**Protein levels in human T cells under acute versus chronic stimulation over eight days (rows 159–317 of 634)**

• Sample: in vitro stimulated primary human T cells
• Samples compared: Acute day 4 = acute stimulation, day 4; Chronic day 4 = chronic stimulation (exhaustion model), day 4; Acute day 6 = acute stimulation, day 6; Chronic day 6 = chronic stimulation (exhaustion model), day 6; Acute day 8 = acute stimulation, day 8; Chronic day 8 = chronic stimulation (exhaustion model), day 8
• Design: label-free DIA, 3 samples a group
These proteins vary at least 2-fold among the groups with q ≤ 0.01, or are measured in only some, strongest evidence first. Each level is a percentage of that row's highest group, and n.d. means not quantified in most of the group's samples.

gene_name	protein_id	description	Acute day 4	Chronic day 4	Acute day 6	Chronic day 6	Acute day 8	Chronic day 8
ERAP2	Q6P179	Endoplasmic reticulum aminopeptidase 2	43	24	64	31	100	36
PYCR2	Q96C36	Pyrroline-5-carboxylate reductase 2	83	100	42	95	27	92
JUND	P17535	Transcription factor JunD	53	88	14	77	79	100
RASSF2	P50749	Ras association domain-containing protein 2	39	32	79	28	100	28
PTPRC	P08575	Receptor-type tyrosine-protein phosphatase C	37	36	80	38	100	36
WDR37	Q9Y2I8	WD repeat-containing protein 37	31	20	62	22	100	19
CD3D	P04234	T-cell surface glycoprotein CD3 delta chain	66	22	87	25	100	42
TRAF1	Q13077	TNF receptor-associated factor 1	70	100	42	66	27	55
PECAM1	P16284	Platelet endothelial cell adhesion molecule	52	32	94	28	100	31
NUDT4	Q9NZJ9	Diphosphoinositol polyphosphate phosphohydrolase 2	74	93	42	100	27	89
TSPAN14	Q8NG11	Tetraspanin-14	29	26	49	21	100	22
ARHGAP25	P42331	Rho GTPase-activating protein 25	41	32	67	29	100	29
NFX1	Q12986	Transcriptional repressor NF-X1	47	100	27	14	20	38
IL1A	P01583	Interleukin-1 alpha	11	35	38	73	18	100
CASP3	P42574	Caspase-3	51	28	67	37	100	36
GMFB	P60983	Glia maturation factor beta	39	23	88	33	100	28
VPS4B	O75351	Vacuolar protein sorting-associated protein 4B	39	30	60	31	100	34
PAK1	Q13153	Serine/threonine-protein kinase PAK 1	28	19	56	15	100	19
CDK5RAP1	Q96SZ6	Mitochondrial tRNA methylthiotransferase CDK5RAP1	84	100	33	60	22	68
FLOT2	Q14254	Flotillin-2	41	25	100	34	93	35
MFGE8	Q08431	Lactadherin	36	32	48	13	100	31
SLC1A5	Q15758	Neutral amino acid transporter B(0)	100	96	36	93	29	80
TTF1	Q15361	Transcription termination factor 1	39	100	55	79	19	72
KIF21A	Q7Z4S6	Kinesin-like protein KIF21A	50	40	91	25	100	29
EED	O75530	Polycomb protein EED	79	95	24	100	27	100
GIMAP6	Q6P9H5	GTPase IMAP family member 6	60	40	67	25	100	16
LIMA1	Q9UHB6	LIM domain and actin-binding protein 1	69	63	45	100	14	91
UAP1L1	Q3KQV9	UDP-N-acetylhexosamine pyrophosphorylase-like protein 1	49	39	45	13	100	24
RRP12	Q5JTH9	RRP12-like protein	89	89	44	100	28	97
PLPP1	O14494	Phospholipid phosphatase 1	27	27	14	81	29	100
MAP3K7	O43318	Mitogen-activated protein kinase kinase kinase 7	29	20	59	23	100	24
IL4I1	Q96RQ9	L-amino-acid oxidase	28	53	27	76	18	100
CTU1	Q7Z7A3	Cytoplasmic tRNA 2-thiolation protein 1	89	100	33	89	17	56
PHKB	Q93100	Phosphorylase b kinase regulatory subunit beta	17	18	87	61	100	97
CPT1A	P50416	Carnitine O-palmitoyltransferase 1, liver isoform	34	33	73	65	95	100
GIMAP5	Q96F15	GTPase IMAP family member 5	46	28	67	21	100	29
CASP6	P55212	Caspase-6	55	28	79	35	100	40
GNA15	P30679	Guanine nucleotide-binding protein subunit alpha-15	29	30	36	71	13	100
MTHFD1L	Q6UB35	Monofunctional C1-tetrahydrofolate synthase, mitochondrial	99	100	56	86	34	97
ACTN2	P35609	Alpha-actinin-2	18	17	63	28	100	27
PBXIP1	Q96AQ6	Pre-B-cell leukemia transcription factor-interacting protein 1	18	26	100	34	50	31
AIDA	Q96BJ3	Axin interactor, dorsalization-associated protein	29	21	89	24	100	34
RNF149	Q8NC42	E3 ubiquitin-protein ligase RNF149	16	27	62	34	100	42
FUT8	Q9BYC5	Alpha-(1,6)-fucosyltransferase	29	38	36	67	39	100
NLN	Q9BYT8	Neurolysin, mitochondrial	91	69	40	100	27	71
NOSIP	Q9Y314	Nitric oxide synthase-interacting protein	37	35	69	29	100	31
INPP5D	Q92835	Phosphatidylinositol 3,4,5-trisphosphate 5-phosphatase 1	41	30	100	27	75	32
EXOSC4	Q9NPD3	Exosome complex component RRP41	97	88	44	100	23	96
PNPT1	Q8TCS8	Polyribonucleotide nucleotidyltransferase 1, mitochondrial	66	79	32	80	29	100
NFKB2	Q00653	Nuclear factor NF-kappa-B p100 subunit	85	100	33	86	41	79
IRF2BPL	Q9H1B7	Probable E3 ubiquitin-protein ligase IRF2BPL	76	64	30	76	21	100
HP1BP3	Q5SSJ5	Heterochromatin protein 1-binding protein 3	43	35	70	44	100	46
CENPE	Q02224	Centromere-associated protein E	55	22	100	21	80	17
JAK1	P23458	Tyrosine-protein kinase JAK1	38	21	100	33	99	32
PIP5K1A	Q99755	Phosphatidylinositol 4-phosphate 5-kinase type-1 alpha	40	100	27	74	24	66
GNS	P15586	N-acetylglucosamine-6-sulfatase	40	29	94	39	100	77
FLNA	P21333	Filamin-A	47	39	64	43	100	47
TNFAIP3	P21580	Tumor necrosis factor alpha-induced protein 3	24	100	17	54	19	52
CPPED1	Q9BRF8	Serine/threonine-protein phosphatase CPPED1	37	20	100	29	77	52
WDR36	Q8NI36	WD repeat-containing protein 36	78	100	34	91	22	67
HMGA1	P17096	High mobility group protein HMG-I/HMG-Y	83	100	30	42	17	48
ARHGAP30	Q7Z6I6	Rho GTPase-activating protein 30	45	34	81	37	100	39
TRIM21	P19474	E3 ubiquitin-protein ligase TRIM21	60	22	91	32	100	38
S1PR4	O95977	Sphingosine 1-phosphate receptor 4	25	20	58	23	100	19
PEPD	P12955	Xaa-Pro dipeptidase	40	35	47	27	100	23
CLUH	O75153	Clustered mitochondria protein homolog	100	100	44	93	29	78
ASNS	P08243	Asparagine synthetase [glutamine-hydrolyzing]	75	27	15	30	100	30
RAC2	P15153	Ras-related C3 botulinum toxin substrate 2	39	28	62	27	100	29
PRMT5	O14744	Protein arginine N-methyltransferase 5	100	96	57	89	39	78
GALNT2	Q10471	Polypeptide N-acetylgalactosaminyltransferase 2	49	74	34	73	27	100
LIMD2	Q9BT23	LIM domain-containing protein 2	27	17	52	15	100	23
ENDOD1	O94919	Endonuclease domain-containing 1 protein	32	35	31	71	29	100
PTRH2	Q9Y3E5	Peptidyl-tRNA hydrolase 2, mitochondrial	55	79	39	92	27	100
PLIN2	Q99541	Perilipin-2	50	64	41	57	25	100
RSL1D1	O76021	Ribosomal L1 domain-containing protein 1	62	75	44	100	28	70
DGKA	P23743	Diacylglycerol kinase alpha	32	34	67	31	100	31
CTSC	P53634	Dipeptidyl peptidase 1	28	17	58	28	100	49
AKAP1	Q92667	A-kinase anchor protein 1, mitochondrial	81	89	20	100	31	71
TOP2A	P11388	DNA topoisomerase 2-alpha	23	30	18	100	28	61
THEMIS	Q8N1K5	Protein THEMIS	72	37	99	46	100	42
DHODH	Q02127	Dihydroorotate dehydrogenase (quinone), mitochondrial	77	85	50	82	35	100
LY75	O60449	Lymphocyte antigen 75	37	36	100	19	83	36
STK4	Q13043	Serine/threonine-protein kinase 4	48	40	72	32	100	32
HEXB	P07686	Beta-hexosaminidase subunit beta	43	39	82	59	100	68
ARHGEF1	Q92888	Rho guanine nucleotide exchange factor 1	43	39	73	41	100	42
SOS1	Q07889	Son of sevenless homolog 1	27	25	55	46	100	29
ESYT2	A0FGR8	Extended synaptotagmin-2	45	38	86	45	100	54
SPTAN1	Q13813	Spectrin alpha chain, non-erythrocytic 1	43	37	83	39	100	38
SAFB2	Q14151	Scaffold attachment factor B2	86	88	32	100	24	47
ABR	Q12979	Active breakpoint cluster region-related protein	29	36	47	40	100	38
PSPH	P78330	Phosphoserine phosphatase	99	79	56	100	25	93
RPS19BP1	Q86WX3	Active regulator of SIRT1	62	100	20	82	29	58
GGH	Q92820	Gamma-glutamyl hydrolase	31	30	78	44	100	63
GOLIM4	O00461	Golgi integral membrane protein 4	18	36	21	64	20	100
HEXA	P06865	Beta-hexosaminidase subunit alpha	33	21	61	33	100	46
SEC14L1	Q92503	SEC14-like protein 1	63	47	100	40	98	22
ANKFY1	Q9P2R3	Rabankyrin-5	39	25	57	26	100	30
TIMM23	O14925	Mitochondrial import inner membrane translocase subunit Tim23	62	71	23	84	23	100
GEMIN5	Q8TEQ6	Gem-associated protein 5	92	100	52	91	41	77
ADAM10	O14672	Disintegrin and metalloproteinase domain-containing protein 10	31	33	69	41	100	43
SFXN1	Q9H9B4	Sideroflexin-1	49	61	53	76	43	100
ACTN4	O43707	Alpha-actinin-4	37	33	68	35	100	41
CD6	P30203	T-cell differentiation antigen CD6	54	39	75	26	100	22
SH3BGRL3	Q9H299	SH3 domain-binding glutamic acid-rich-like protein 3	24	30	51	48	100	38
CLIC4	Q9Y696	Chloride intracellular channel protein 4	68	56	35	100	18	62
AACS	Q86V21	Acetoacetyl-CoA synthetase	44	29	100	33	94	37
PDP1	Q9P0J1	[Pyruvate dehydrogenase [acetyl-transferring]]-phosphatase 1, mitochondrial	20	29	83	26	100	30
CDK6	Q00534	Cyclin-dependent kinase 6	68	81	31	100	43	83
MYH14	Q7Z406	Myosin-14	33	39	64	50	100	47
GSTK1	Q9Y2Q3	Glutathione S-transferase kappa 1	24	20	60	18	100	23
NOC2L	Q9Y3T9	Nucleolar complex protein 2 homolog	70	87	40	100	25	62
STMN1	P16949	Stathmin	42	21	67	25	100	22
TPP2	P29144	Tripeptidyl-peptidase 2	47	46	74	46	100	45
DCUN1D5	Q9BTE7	DCN1-like protein 5	92	100	46	71	24	71
TRPV2	Q9Y5S1	Transient receptor potential cation channel subfamily V member 2	30	21	53	29	100	40
POLR1C	O15160	DNA-directed RNA polymerases I and III subunit RPAC1	80	100	47	96	40	84
RTN4	Q9NQC3	Reticulon-4	68	70	52	80	29	100
SLC25A19	Q9HC21	Mitochondrial thiamine pyrophosphate carrier	46	61	32	73	22	100
TRMT1	Q9NXH9	tRNA (guanine(26)-N(2))-dimethyltransferase	82	100	45	78	31	54
YBX3	P16989	Y-box-binding protein 3	77	100	36	83	39	78
CD47	Q08722	Leukocyte surface antigen CD47	57	42	79	38	100	42
ANXA11	P50995	Annexin A11	52	38	87	39	100	51
CFL1	P23528	Cofilin-1	54	43	91	44	100	45
NDUFA4	O00483	Cytochrome c oxidase subunit NDUFA4	25	30	44	21	100	36
THEMIS2	Q5TEJ8	Protein THEMIS2	29	29	66	26	100	26
SH3BP1	Q9Y3L3	SH3 domain-binding protein 1	53	41	74	45	100	46
RIOK1	Q9BRS2	Serine/threonine-protein kinase RIO1	70	100	34	85	31	51
SFXN3	Q9BWM7	Sideroflexin-3	49	56	45	77	43	100
CDC123	O75794	Translation initiation factor eIF2 assembly protein	100	82	25	76	30	72
NOP16	Q9Y3C1	Nucleolar protein 16	80	100	35	98	30	82
SEPTIN1	Q8WYJ6	Septin-1	53	36	82	35	100	36
CTPS1	P17812	CTP synthase 1	98	99	56	100	42	76
CASP8	Q14790	Caspase-8	37	33	74	31	100	41
ARHGAP1	Q07960	Rho GTPase-activating protein 1	43	44	75	37	100	40
EIF2D	P41214	Eukaryotic translation initiation factor 2D	84	100	54	75	40	72
PARVG	Q9HBI0	Gamma-parvin	59	32	97	45	100	46
DIMT1	Q9UNQ2	Dimethyladenosine transferase	59	100	30	83	26	91
PXN	P49023	Paxillin	32	36	65	30	100	27
ZC3H8	Q8N5P1	Zinc finger CCCH domain-containing protein 8	64	100	38	51	23	60
STAT2	P52630	Signal transducer and activator of transcription 2	40	36	100	44	98	41
ARHGEF6	Q15052	Rho guanine nucleotide exchange factor 6	63	35	94	49	100	53
ELMO2	Q96JJ3	Engulfment and cell motility protein 2	45	49	62	28	100	30
TBRG4	Q969Z0	FAST kinase domain-containing protein 4	78	93	56	96	38	100
BIN1	O00499	Myc box-dependent-interacting protein 1	45	42	73	36	100	36
IDH2	P48735	Isocitrate dehydrogenase [NADP], mitochondrial	53	39	100	42	98	48
IVNS1ABP	Q9Y6Y0	Influenza virus NS1A-binding protein	93	90	29	100	36	96
HEATR1	Q9H583	HEAT repeat-containing protein 1	87	100	40	100	31	86
YWHAZ	P63104	14-3-3 protein zeta/delta	54	43	94	45	100	43
TIMM44	O43615	Mitochondrial import inner membrane translocase subunit TIM44	78	87	53	87	38	100
MYBBP1A	Q9BQG0	Myb-binding protein 1A	94	100	49	87	35	79
SREK1	Q8WXA9	Splicing regulatory glutamine/lysine-rich protein 1	100	56	87	80	100	23
DNAJC19	Q96DA6	Mitochondrial import inner membrane translocase subunit TIM14	63	66	51	79	34	100
PRKCH	P24723	Protein kinase C eta type	38	34	70	29	100	34
AHR	P35869	Aryl hydrocarbon receptor	58	41	21	100	29	72
NFKB1	P19838	Nuclear factor NF-kappa-B p105 subunit	59	57	84	45	100	34
HSP90AB1	P08238	Heat shock protein HSP 90-beta	100	98	71	92	45	78
FLI1	Q01543	Friend leukemia integration 1 transcription factor	21	58	90	35	100	43
ITCH	Q96J02	E3 ubiquitin-protein ligase Itchy homolog	48	42	78	46	100	29
SMAD3	P84022	Mothers against decapentaplegic homolog 3	48	39	79	32	100	49